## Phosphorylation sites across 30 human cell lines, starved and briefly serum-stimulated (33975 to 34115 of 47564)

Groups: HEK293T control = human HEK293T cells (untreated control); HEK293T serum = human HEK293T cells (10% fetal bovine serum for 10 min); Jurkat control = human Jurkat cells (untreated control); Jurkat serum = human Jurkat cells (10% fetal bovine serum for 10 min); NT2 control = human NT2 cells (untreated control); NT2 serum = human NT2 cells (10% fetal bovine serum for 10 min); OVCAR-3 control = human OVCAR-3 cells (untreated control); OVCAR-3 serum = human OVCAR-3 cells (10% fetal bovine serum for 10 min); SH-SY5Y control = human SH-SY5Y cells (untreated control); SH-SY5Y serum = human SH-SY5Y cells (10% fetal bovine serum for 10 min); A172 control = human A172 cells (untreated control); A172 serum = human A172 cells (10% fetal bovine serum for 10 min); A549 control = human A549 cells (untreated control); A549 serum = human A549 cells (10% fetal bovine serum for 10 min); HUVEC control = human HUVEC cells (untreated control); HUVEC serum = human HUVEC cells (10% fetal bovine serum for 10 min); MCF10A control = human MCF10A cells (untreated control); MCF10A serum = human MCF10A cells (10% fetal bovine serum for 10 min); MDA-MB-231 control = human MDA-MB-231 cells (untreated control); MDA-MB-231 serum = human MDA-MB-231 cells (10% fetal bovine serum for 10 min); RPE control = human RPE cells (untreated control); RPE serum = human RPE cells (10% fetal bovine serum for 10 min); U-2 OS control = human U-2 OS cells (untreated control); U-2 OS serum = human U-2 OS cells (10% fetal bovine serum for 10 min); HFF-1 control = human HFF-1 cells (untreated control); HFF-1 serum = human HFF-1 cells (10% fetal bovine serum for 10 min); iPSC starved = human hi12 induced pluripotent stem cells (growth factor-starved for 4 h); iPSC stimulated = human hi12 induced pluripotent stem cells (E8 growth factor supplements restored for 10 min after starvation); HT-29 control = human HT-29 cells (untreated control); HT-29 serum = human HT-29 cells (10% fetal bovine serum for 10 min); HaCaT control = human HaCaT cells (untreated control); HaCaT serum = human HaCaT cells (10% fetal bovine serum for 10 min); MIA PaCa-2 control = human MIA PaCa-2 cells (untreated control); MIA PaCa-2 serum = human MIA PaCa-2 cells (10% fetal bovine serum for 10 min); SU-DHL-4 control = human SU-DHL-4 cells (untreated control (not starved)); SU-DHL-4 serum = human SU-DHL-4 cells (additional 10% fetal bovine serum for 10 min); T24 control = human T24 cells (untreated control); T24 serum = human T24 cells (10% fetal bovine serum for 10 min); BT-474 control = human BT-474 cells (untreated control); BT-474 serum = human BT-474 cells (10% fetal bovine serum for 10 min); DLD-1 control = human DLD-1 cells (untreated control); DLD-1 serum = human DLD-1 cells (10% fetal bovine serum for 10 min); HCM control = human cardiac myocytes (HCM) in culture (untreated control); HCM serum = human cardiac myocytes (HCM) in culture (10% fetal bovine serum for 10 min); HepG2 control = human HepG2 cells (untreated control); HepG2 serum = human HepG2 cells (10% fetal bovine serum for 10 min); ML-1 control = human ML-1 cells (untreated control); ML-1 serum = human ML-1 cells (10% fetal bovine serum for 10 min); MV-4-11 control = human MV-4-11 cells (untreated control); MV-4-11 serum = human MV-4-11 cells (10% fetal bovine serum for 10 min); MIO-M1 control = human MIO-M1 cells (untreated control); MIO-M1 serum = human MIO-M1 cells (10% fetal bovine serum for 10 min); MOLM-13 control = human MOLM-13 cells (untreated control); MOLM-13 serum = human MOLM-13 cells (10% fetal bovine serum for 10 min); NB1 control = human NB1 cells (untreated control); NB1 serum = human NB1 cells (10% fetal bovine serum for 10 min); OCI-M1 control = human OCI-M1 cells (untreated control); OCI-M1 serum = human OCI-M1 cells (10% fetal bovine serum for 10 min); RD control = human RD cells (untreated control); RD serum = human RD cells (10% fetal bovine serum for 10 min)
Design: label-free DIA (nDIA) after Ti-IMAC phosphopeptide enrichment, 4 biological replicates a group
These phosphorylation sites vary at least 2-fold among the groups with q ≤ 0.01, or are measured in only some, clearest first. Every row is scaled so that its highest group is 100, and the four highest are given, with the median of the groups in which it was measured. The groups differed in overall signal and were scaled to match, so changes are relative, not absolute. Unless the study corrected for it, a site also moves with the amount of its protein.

Nuclear receptor corepressor 2 (NCOR2 S1450) [Q9Y618]: ML-1 serum (100), RD serum (74), RD control (73), ML-1 control (58), median of 10 (36); SUMO-interacting motif-containing protein 1 (SIMC1 S312) [Q8NDZ2]: MOLM-13 control (100), HEK293T serum (97), MOLM-13 serum (87), SH-SY5Y serum (74), median of 6 (74); Splicing factor 3B subunit 2 (SF3B2 S655) [Q13435]: MV-4-11 serum (100), MOLM-13 serum (41), MV-4-11 control (36), MOLM-13 control (35), median of 10 (11); Putative E3 ubiquitin-protein ligase UNKL (UNKL T19) [Q9H9P5]: HCM serum (100), NB1 serum (60), SH-SY5Y control (58), SH-SY5Y serum (53), median of 20 (24); Sentrin-specific protease 7 (SENP7 S24) [Q9BQF6]: SU-DHL-4 serum (100), SU-DHL-4 control (35), HaCaT serum (32), T24 serum (31), median of 16 (10); Ewing's tumor-associated antigen 1 (ETAA1 S298) [Q9NY74]: SH-SY5Y serum (100), SH-SY5Y control (52), iPSC starved (49), RD control (46), median of 12 (22); Zinc finger protein 292 (ZNF292 S881) [O60281]: SH-SY5Y serum (100), iPSC stimulated (75), SH-SY5Y control (47), NB1 serum (42), median of 22 (15); Angiomotin (AMOT S808) [Q4VCS5]: HEK293T control (100), HEK293T serum (55), OVCAR-3 serum (34), OVCAR-3 control (25), median of 6 (25); RNA-binding protein 20 (RBM20 S876) [Q5T481]: SH-SY5Y control (100), HEK293T control (49), OVCAR-3 serum (23), OVCAR-3 control (13), median of 8 (7); DNA-dependent protein kinase catalytic subunit (PRKDC S1604) [P78527]: SU-DHL-4 control (100), MOLM-13 serum (88), MOLM-13 control (84), SU-DHL-4 serum (46), median of 8 (34); Ankyrin repeat domain-containing protein 50 (ANKRD50 S1163) [Q9ULJ7]: HUVEC serum (100), HUVEC control (78), MDA-MB-231 serum (15), OVCAR-3 serum (10), median of 8 (8); Retinoblastoma-associated protein (RB1 T778) [P06400]: HepG2 serum (100), NT2 control (79), NT2 serum (48), HepG2 control (2); Solute carrier organic anion transporter family member 4A1 (SLCO4A1 S361) [Q96BD0]: MIA PaCa-2 control (100), Jurkat control (81), MIA PaCa-2 serum (80), T24 serum (19), median of 8 (16); Rho GTPase-activating protein 25 (ARHGAP25 T442) [P42331]: SU-DHL-4 serum (100), SU-DHL-4 control (98), MV-4-11 control (9), MIO-M1 control (8), median of 8 (6); Teneurin-3 (TENM3 S277) [Q9P273]: MIO-M1 serum (100), ML-1 control (84), A172 serum (83), A172 control (75), median of 12 (38).
NEDD4-binding protein 1 (N4BP1 S325) [O75113]: Jurkat serum (100), Jurkat control (48), U-2 OS serum (35), HaCaT control (35), median of 12 (19); Stonin-2 (STON2 S326) [Q8WXE9]: OVCAR-3 serum (100), OCI-M1 serum (70), OCI-M1 control (36), U-2 OS serum (23), median of 8 (9); Mitogen-activated protein kinase kinase kinase 6 (MAP3K6 S984) [O95382]: U-2 OS serum (100), HUVEC serum (83), OVCAR-3 serum (74), U-2 OS control (72), median of 20 (17); Protein FAM171A2 (FAM171A2 S424) [A8MVW0]: OVCAR-3 control (100), OVCAR-3 serum (73), NT2 control (7), NT2 serum (3); Transmembrane protein 131-like (TMEM131L S1212) [A2VDJ0]: OCI-M1 control (100), RD serum (74), HEK293T serum (67), OCI-M1 serum (61), median of 12 (36); Clathrin heavy chain 1 (CLTC S1229) [Q00610]: OCI-M1 control (100), OCI-M1 serum (72), MV-4-11 control (28), RPE control (11), median of 6 (11); Espin (ESPN S647) [B1AK53]: HepG2 serum (100), HepG2 control (77), BT-474 serum (67), BT-474 control (45), median of 6 (45); Nucleosome assembly protein 1-like 1 (NAP1L1 Y66) [P55209]: SU-DHL-4 control (100), NB1 serum (42), Jurkat control (40), Jurkat serum (37), median of 14 (10); Geranylgeranyl transferase type-1 subunit beta (PGGT1B S12) [P53609]: NT2 serum (100), A172 serum (89), NT2 control (88), iPSC starved (49), median of 24 (25); Uncharacterized protein KIAA1671 (KIAA1671 S1379) [Q9BY89]: HaCaT serum (100), MCF10A serum (64), OVCAR-3 serum (57), HaCaT control (29), median of 8 (26); SH2 domain-containing protein 3A (SH2D3A S123) [Q9BRG2]: DLD-1 control (100), DLD-1 serum (57), MCF10A serum (32), MCF10A control (22), median of 10 (11); E3 ubiquitin-protein ligase TRIM9 (TRIM9 T41) [Q9C026]: NB1 control (100), NB1 serum (82), MIO-M1 control (20), RD control (10), median of 6 (10); LIM domain only protein 7 (LMO7 T1154) [Q8WWI1]: HFF-1 serum (100), HFF-1 control (1); USP6 N-terminal-like protein (USP6NL S585) [Q92738]: SH-SY5Y control (100), DLD-1 serum (82), RD control (61), U-2 OS serum (60), median of 32 (24); TCF3 fusion partner (TFPT T172) [P0C1Z6]: OVCAR-3 control (100), OVCAR-3 serum (52), SH-SY5Y serum (44), OCI-M1 control (37), median of 12 (21).
Adenomatous polyposis coli protein (APC T2807) [P25054]: OVCAR-3 control (100), HUVEC control (84), HFF-1 control (53), HUVEC serum (47), median of 14 (26); Protein PRRC2C (PRRC2C S1100) [Q9Y520]: HCM serum (100), SU-DHL-4 control (49), HCM control (17), HFF-1 serum (15), median of 8 (6); Leucine zipper protein 1 (LUZP1 T777) [Q86V48]: MIO-M1 control (100), HUVEC control (97), HepG2 serum (76), HUVEC serum (63), median of 22 (17); Nascent polypeptide-associated complex subunit alpha, muscle-specific form (NACA T1265) [E9PAV3]: RD control (100), RD serum (96), NB1 serum (10), NB1 control (8); NK-tumor recognition protein (NKTR S572) [P30414]: HEK293T control (100), SH-SY5Y control (80), SH-SY5Y serum (78), NT2 control (52), median of 24 (34); Zinc finger C3HC-type protein 1 (ZC3HC1 S87) [Q86WB0]: RD serum (100), RD control (97), SU-DHL-4 control (91), ML-1 serum (81), median of 22 (42); E3 ubiquitin-protein ligase HUWE1 (HUWE1 S3682) [Q7Z6Z7]: HCM control (100), RPE serum (100), MDA-MB-231 control (94), HEK293T control (87), median of 28 (32); Casein kinase I isoform delta (CSNK1D T352) [P48730]: OVCAR-3 control (100), OVCAR-3 serum (2); CRACD-like protein (CRACDL Y935) [Q6NV74]: MCF10A serum (100), HaCaT control (63), MCF10A control (61), HT-29 serum (58), median of 8 (48); A-kinase anchor protein 13 (AKAP13 T2391) [Q12802]: MCF10A serum (100), HCM serum (90), OVCAR-3 serum (63), HCM control (11), median of 6 (11); Alpha-actinin-4 (ACTN4 S191) [O43707]: HCM serum (100), T24 serum (76), HFF-1 serum (38), HUVEC serum (25), median of 16 (17); Cytospin-A (SPECC1L T833) [Q69YQ0]: T24 serum (100), T24 control (1); Heterogeneous nuclear ribonucleoprotein R (HNRNPR S23) [O43390]: U-2 OS serum (100), U-2 OS control (55), SH-SY5Y serum (16), SH-SY5Y control (6), median of 6 (6); Cortactin-binding protein 2 (CTTNBP2 S1542) [Q8WZ74]: OCI-M1 serum (100), OCI-M1 control (94), ML-1 control (50), MIO-M1 serum (38), median of 12 (31); GRAM domain-containing protein 2B (GRAMD2B S319) [Q96HH9]: MIO-M1 serum (100), T24 serum (95), HCM serum (88), OVCAR-3 serum (69), median of 18 (47).
Centrosomal protein of 128 kDa (CEP128 S846) [Q6ZU80]: HaCaT control (100), HaCaT serum (83), HEK293T control (34), HEK293T serum (22), median of 8 (15); Puratrophin-1 (PLEKHG4 S142) [Q58EX7]: Jurkat serum (100), Jurkat control (74), NB1 control (47), NB1 serum (24), median of 6 (24); RANBP2-like and GRIP domain-containing protein 5/6 (RGPD5 S952) [Q99666]: DLD-1 control (100), DLD-1 serum (75), iPSC starved (69), iPSC stimulated (11), median of 6 (11); Spindle and centriole-associated protein 1 (SPICE1 S810) [Q8N0Z3]: OVCAR-3 control (100), OVCAR-3 serum (86), MOLM-13 control (37), MOLM-13 serum (27), median of 6 (27); Transcription factor Gibbin (AHDC1 Y967) [Q5TGY3]: MDA-MB-231 control (100), MV-4-11 control (26), MOLM-13 control (16), MV-4-11 serum (12), median of 12 (8); Microtubule-associated protein 4 (MAP4 S1000) [P27816]: HCM serum (100), HCM control (72), HFF-1 control (58), MIO-M1 serum (57), median of 24 (16); Serine/threonine-protein kinase PRP4 homolog (PRP4K S23) [Q13523]: MIA PaCa-2 control (100), T24 serum (89), MIA PaCa-2 serum (80), Jurkat control (53), median of 10 (34); Zinc finger protein SNAI2 (SNAI2 S87) [O43623]: HCM serum (100), HEK293T control (87), HEK293T serum (70), HCM control (58), median of 24 (18); Filamin-C (FLNC T2175) [Q14315]: MIO-M1 serum (100), HFF-1 serum (31), MIO-M1 control (21), RPE serum (13), median of 10 (9); Apoptosis facilitator Bcl-2-like protein 14 (BCL2L14 S44) [Q9BZR8]: DLD-1 control (100), DLD-1 serum (91), HT-29 serum (68), HT-29 control (66), median of 8 (15); DNA-binding protein RFX7 (RFX7 T411) [Q2KHR2]: NB1 serum (100), Jurkat serum (82), SH-SY5Y control (80), NB1 control (78), median of 16 (46); N-alpha-acetyltransferase 15, NatA auxiliary subunit (NAA15 S855) [Q9BXJ9]: Jurkat control (100), Jurkat serum (<1); FERM domain-containing protein 4A (FRMD4A S604) [Q9P2Q2]: BT-474 serum (100), BT-474 control (82), A172 control (81), A172 serum (60), median of 24 (14); Cullin-7 (CUL7 T1115) [Q14999]: MIO-M1 control (100), HCM control (70), HepG2 serum (63), OCI-M1 serum (58), median of 14 (36); TGF-beta receptor type-2 (TGFBR2 S551) [P37173]: HepG2 serum (100), HepG2 control (98), OVCAR-3 serum (10), T24 serum (4), median of 6 (4).
E1A-binding protein p400 (EP400 T2689) [Q96L91]: HepG2 serum (100), ML-1 serum (46), ML-1 control (39), A172 serum (36), median of 8 (34); Transcriptional-regulating factor 1 (TRERF1 S455) [Q96PN7]: MCF10A serum (100), MIA PaCa-2 serum (96), MDA-MB-231 serum (69), MCF10A control (57), median of 16 (15); Potassium voltage-gated channel subfamily KQT member 5 (KCNQ5 S787) [Q9NR82]: SU-DHL-4 serum (100), SU-DHL-4 control (75), HFF-1 control (69), HFF-1 serum (3); Zinc finger protein SNAI1 (SNAI1 S92) [O95863]: NT2 serum (100), NT2 control (56), iPSC starved (45), iPSC stimulated (42), median of 14 (32); SH3 domain-binding protein 4 (SH3BP4 S244) [Q9P0V3]: NB1 serum (100), NB1 control (<1); WW domain-binding protein 11 (WBP11 Y236) [Q9Y2W2]: HT-29 control (100), NT2 control (74), T24 serum (65), OCI-M1 serum (63), median of 32 (43); Src substrate cortactin (CTTN S109) [Q14247]: HCM control (100), HFF-1 serum (59), HFF-1 control (56), HCM serum (44), median of 6 (44); Xin actin-binding repeat-containing protein 1 (XIRP1 T1042) [Q702N8]: RD control (100), RD serum (99), U-2 OS control (35), U-2 OS serum (20), median of 6 (20); Myocardin-related transcription factor A (MRTFA S295) [Q969V6]: U-2 OS serum (100), HFF-1 serum (64), ML-1 serum (50), HCM serum (32), median of 16 (4); Ras-related protein Rab-4A (RAB4A S190) [P20338]: OVCAR-3 serum (100), HepG2 control (70), HepG2 serum (48), MCF10A serum (46), median of 14 (28); Neuron navigator 1 (NAV1 T727) [Q8NEY1]: T24 control (100), NB1 control (83), RD serum (76), HaCaT serum (64), median of 16 (19); Pleckstrin homology domain-containing family H member 1 (PLEKHH1 S219) [Q9ULM0]: iPSC stimulated (100), iPSC starved (83), OVCAR-3 serum (19), NT2 control (18), median of 8 (13); Protein RRP5 homolog (PDCD11 S7) [Q14690]: MOLM-13 serum (100), OCI-M1 control (85), MV-4-11 control (85), MOLM-13 control (81), median of 28 (35); Protein Jumonji (JARID2 S1212) [Q92833]: NT2 control (100), U-2 OS control (87), A549 control (60), U-2 OS serum (46), median of 6 (46); Ras-related C3 botulinum toxin substrate 1 (RAC1 T161) [P63000]: MIO-M1 serum (100), MIO-M1 control (37), Jurkat control (23), BT-474 serum (17), median of 8 (13).
Sorting nexin-3 (SNX3 Y22) [O60493]: A172 serum (100), HUVEC control (45), MIO-M1 control (43), RPE control (39), median of 24 (11); Unconventional myosin-Vb (MYO5B T603) [Q9ULV0]: BT-474 control (100), BT-474 serum (86), DLD-1 serum (39), DLD-1 control (36), median of 6 (36); Sorting nexin-29 (SNX29 S370) [Q8TEQ0]: Jurkat serum (100), Jurkat control (56), MIO-M1 serum (47), RD control (34), median of 14 (22); Treacle protein (TCOF1 S1407) [Q13428]: SU-DHL-4 control (100), SU-DHL-4 serum (88), DLD-1 control (31), HEK293T control (22), median of 8 (20); Transcription termination factor 1 (TTF1 S64) [Q15361]: SH-SY5Y control (100), OCI-M1 control (45), OCI-M1 serum (42), ML-1 serum (5), median of 6 (5); Vimentin (VIM S409) [P08670]: RD serum (100), RD control (82), iPSC stimulated (41), iPSC starved (36), median of 10 (27); Mis18-binding protein 1 (MIS18BP1 T40) [Q6P0N0]: iPSC stimulated (100), iPSC starved (94), MOLM-13 serum (90), MOLM-13 control (80), median of 18 (44); Villin-1 (VIL1 S747) [P09327]: HepG2 control (100), HepG2 serum (90), HT-29 serum (56), HT-29 control (55), median of 6 (55); Adipogenesis regulatory factor (ADIRF S66) [Q15847]: HaCaT control (100), HaCaT serum (94), BT-474 control (17), BT-474 serum (17), median of 6 (17); Neuroblast differentiation-associated protein AHNAK (AHNAK S1802) [Q09666]: HaCaT control (100), HaCaT serum (38), A172 control (30), HUVEC control (22), median of 8 (14); Tastin (TROAP Y343) [Q12815]: U-2 OS serum (100), iPSC starved (55), MDA-MB-231 serum (51), U-2 OS control (41), median of 20 (17); Protein odd-skipped-related 1 (OSR1 S142) [Q8TAX0]: RPE serum (100), MIA PaCa-2 serum (96), RPE control (94), MIA PaCa-2 control (84), median of 10 (46); Vesicle-associated membrane protein-associated protein A (VAPA S3) [Q9P0L0]: T24 control (100), T24 serum (78), SU-DHL-4 control (54), SU-DHL-4 serum (53), median of 8 (31); Serine/arginine repetitive matrix protein 2 (SRRM2 S1652) [Q9UQ35]: SH-SY5Y serum (100), SH-SY5Y control (90), ML-1 control (60), RD serum (56), median of 6 (56); 1-phosphatidylinositol 4,5-bisphosphate phosphodiesterase epsilon-1 (PLCE1 S1191) [Q9P212]: ML-1 serum (100), RPE serum (81), OVCAR-3 control (73), OVCAR-3 serum (56), median of 8 (21).
Growth arrest-specific protein 2 (GAS2 S282) [O43903]: HepG2 control (100), HepG2 serum (78), SH-SY5Y serum (13), RD control (9), median of 8 (8); Nuclear pore complex protein Nup98-Nup96 (NUP98 S934) [P52948]: HT-29 serum (100), HT-29 control (99), NT2 control (93), A549 control (84), median of 60 (58); Anillin (ANLN S661) [Q9NQW6]: U-2 OS serum (100), U-2 OS control (54), MDA-MB-231 serum (53), iPSC stimulated (50), median of 12 (23); Laminin subunit alpha-4 (LAMA4 S951) [Q16363]: HCM control (100), HCM serum (1); Protein bicaudal D homolog 1 (BICD1 S593) [Q96G01]: SU-DHL-4 control (100), Jurkat control (100), SU-DHL-4 serum (90), NT2 control (56), median of 18 (14); Tastin (TROAP S376) [Q12815]: Jurkat serum (100), Jurkat control (94), OVCAR-3 control (80), OVCAR-3 serum (65), median of 8 (61); Rhotekin-2 (RTKN2 S571) [Q8IZC4]: HaCaT serum (100), HaCaT control (74), HT-29 serum (70), T24 serum (54), median of 12 (27); Ubiquitin carboxyl-terminal hydrolase 8 (USP8 S400) [P40818]: ML-1 serum (100), T24 control (96), ML-1 control (79), T24 serum (49), median of 14 (17); Epidermal growth factor receptor kinase substrate 8-like protein 1 (EPS8L1 S239) [Q8TE68]: OVCAR-3 serum (100), OVCAR-3 control (99), HT-29 control (95), HT-29 serum (93), median of 12 (41); Transmembrane protein 131 (TMEM131 T1509) [Q92545]: NT2 control (100), iPSC starved (75), NT2 serum (62), iPSC stimulated (62), median of 16 (30); Nuclear receptor corepressor 1 (NCOR1 Y2010) [O75376]: MOLM-13 control (100), SH-SY5Y control (41), SH-SY5Y serum (36), MCF10A control (19), median of 6 (19); SLAIN motif-containing protein 1 (SLAIN1 S431) [Q8ND83]: HEK293T control (100), iPSC starved (77), NT2 serum (71), NT2 control (68), median of 18 (20); Protein AHNAK2 (AHNAK2 S4553) [Q8IVF2]: MIO-M1 serum (100), ML-1 control (60), MDA-MB-231 control (48), ML-1 serum (33), median of 20 (12); Serine/threonine-protein phosphatase 2A 56 kDa regulatory subunit alpha isoform (PPP2R5A S5) [Q15172]: MV-4-11 control (100), OCI-M1 serum (92), DLD-1 serum (72), MV-4-11 serum (70), median of 8 (46); Protein bassoon (BSN S1455) [Q9UPA5]: SH-SY5Y control (100), NB1 serum (81), NB1 control (65), SH-SY5Y serum (48), median of 8 (9).
WW domain binding protein 1-like (WBP1L T247) [Q9NX94]: OCI-M1 control (100), OCI-M1 serum (90), MV-4-11 serum (34), MIO-M1 serum (30), median of 12 (17); Spindle and kinetochore-associated protein 3 (SKA3 S317) [Q8IX90]: HaCaT serum (100), SU-DHL-4 serum (89), T24 serum (84), T24 control (11), median of 6 (11); Nuclear pore complex protein Nup98-Nup96 (NUP98 S635) [P52948]: NT2 serum (100), iPSC stimulated (79), HEK293T serum (43), iPSC starved (37), median of 8 (27); Transient receptor potential cation channel subfamily M member 7 (TRPM7 S233) [Q96QT4]: HFF-1 control (100), MIO-M1 control (81), HT-29 control (80), HCM control (66), median of 20 (20); Mitotic deacetylase-associated SANT domain protein (MIDEAS S894) [Q6PJG2]: MOLM-13 serum (100), MOLM-13 control (84), SU-DHL-4 serum (61), MIA PaCa-2 serum (29), median of 10 (10); Class E basic helix-loop-helix protein 41 (BHLHE41 S274) [Q9C0J9]: HT-29 serum (100), HT-29 control (55), NT2 control (12), OVCAR-3 serum (11), median of 6 (11); U3 small nucleolar RNA-associated protein 14 homolog A (UTP14A S77) [Q9BVJ6]: Jurkat control (100), OCI-M1 control (71), OCI-M1 serum (65), Jurkat serum (56), median of 12 (26); Signal-induced proliferation-associated protein 1 (SIPA1 S304) [Q96FS4]: MV-4-11 serum (100), MV-4-11 control (80), MOLM-13 serum (53), MOLM-13 control (30), median of 10 (9); Protein NDRG2 (NDRG2 S344) [Q9UN36]: U-2 OS control (100), iPSC stimulated (56), A172 serum (55), HepG2 serum (48), median of 28 (21); Fanconi anemia group I protein (FANCI S249) [Q9NVI1]: NT2 serum (100), NT2 control (19), Jurkat serum (16), SH-SY5Y serum (7), median of 6 (7); 5'-AMP-activated protein kinase subunit beta-1 (PRKAB1 S101) [Q9Y478]: HUVEC serum (100), HFF-1 serum (89), HFF-1 control (86), HUVEC control (75), median of 14 (8); Sal-like protein 1 (SALL1 S581) [Q9NSC2]: HEK293T control (100), HEK293T serum (<1); Retinoic acid-induced protein 1 (RAI1 S568) [Q7Z5J4]: Jurkat control (100), Jurkat serum (88), MDA-MB-231 serum (73), MDA-MB-231 control (66), median of 22 (25); BCL11 transcription factor A (BCL11A T262 and/or S267) [Q9H165]: SH-SY5Y serum (100), Jurkat control (87), SH-SY5Y control (87), Jurkat serum (82), median of 20 (43); RNA-binding protein FXR2 (FXR2 S410) [P51116]: U-2 OS serum (100), T24 serum (94), MDA-MB-231 control (67), MDA-MB-231 serum (65), median of 14 (30).
E3 ubiquitin-protein ligase UBR5 (UBR5 S1551) [O95071]: SU-DHL-4 serum (100), SU-DHL-4 control (98), NT2 serum (46), iPSC starved (31), median of 6 (31); Palmitoyltransferase ZDHHC14 (ZDHHC14 T462) [Q8IZN3]: MIA PaCa-2 serum (100), MIA PaCa-2 control (35), NB1 serum (24), MIO-M1 control (6), median of 6 (6); Inhibitor of Bruton tyrosine kinase (IBTK S1018) [Q9P2D0]: MV-4-11 serum (100), OCI-M1 control (85), MOLM-13 serum (74), Jurkat serum (73), median of 10 (66); SH3 and multiple ankyrin repeat domains protein 1 (SHANK1 S413) [Q9Y566]: MOLM-13 control (100), MOLM-13 serum (94), U-2 OS control (71), U-2 OS serum (57), median of 8 (7); Serine/threonine-protein kinase 35 (STK35 S53) [Q8TDR2]: Jurkat serum (100), OCI-M1 control (87), iPSC starved (63), BT-474 serum (61), median of 16 (37); Ectonucleotide pyrophosphatase/phosphodiesterase family member 1 (ENPP1 S48) [P22413]: MIO-M1 control (100), MIO-M1 serum (95), iPSC stimulated (75), HepG2 control (53), median of 14 (22); Epidermal growth factor receptor substrate 15-like 1 (EPS15L1 S700) [Q9UBC2]: A549 serum (100), A549 control (90), NT2 serum (78), NT2 control (25), median of 6 (25); TATA element modulatory factor (TMF1 S336) [P82094]: A172 control (100), A172 serum (94), MIO-M1 control (50), HUVEC control (38), median of 14 (10); Beta/gamma crystallin domain-containing protein 2 (CRYBG2 S610) [Q8N1P7]: DLD-1 control (100), DLD-1 serum (75), HaCaT control (33), HaCaT serum (23), median of 6 (23); Centrosomal protein of 152 kDa (CEP152 S133) [O94986]: Jurkat control (100), Jurkat serum (63), U-2 OS serum (39), T24 serum (35), median of 14 (20); Tensin-3 (TNS3 S963) [Q68CZ2]: A549 serum (100), A549 control (96), U-2 OS serum (89), T24 serum (29), median of 6 (29); E3 ubiquitin-protein ligase Praja-2 (PJA2 S80) [O43164]: Jurkat serum (100), Jurkat control (93), NB1 control (83), HCM serum (77), median of 18 (45); Mitogen-activated protein kinase 4 (MAPK4 S519) [P31152]: MCF10A control (100), MCF10A serum (2); Protein AHNAK2 (AHNAK2 S1088) [Q8IVF2]: MIO-M1 serum (100), ML-1 control (60), MDA-MB-231 control (48), ML-1 serum (33), median of 20 (12); Serine/threonine-protein kinase D3 (PRKD3 S13) [O94806]: MIO-M1 serum (100), ML-1 serum (43), ML-1 control (3), MIO-M1 control (<1).
Lipopolysaccharide-responsive and beige-like anchor protein (LRBA S2788) [P50851]: SH-SY5Y control (100), SH-SY5Y serum (13), BT-474 serum (9), BT-474 control (<1); Nuclear receptor coactivator 2 (NCOA2 T854) [Q15596]: iPSC starved (100), iPSC stimulated (98), MOLM-13 serum (80), SH-SY5Y serum (75), median of 24 (62); Chromodomain-helicase-DNA-binding protein 5 (CHD5 T1217) [Q8TDI0]: MIA PaCa-2 serum (100), MIA PaCa-2 control (96), A172 serum (17), A172 control (14), median of 8 (10); Sulfhydryl oxidase 2 (QSOX2 S309) [Q6ZRP7]: HepG2 serum (100), HepG2 control (86), HUVEC serum (28), MDA-MB-231 serum (21), median of 14 (11); EH domain-binding protein 1 (EHBP1 T725) [Q8NDI1]: HCM control (100), HFF-1 control (61), HCM serum (46), HFF-1 serum (30), median of 10 (14); YEATS domain-containing protein 2 (YEATS2 T534) [Q9ULM3]: RD control (100), RD serum (80), HCM control (18), HCM serum (8).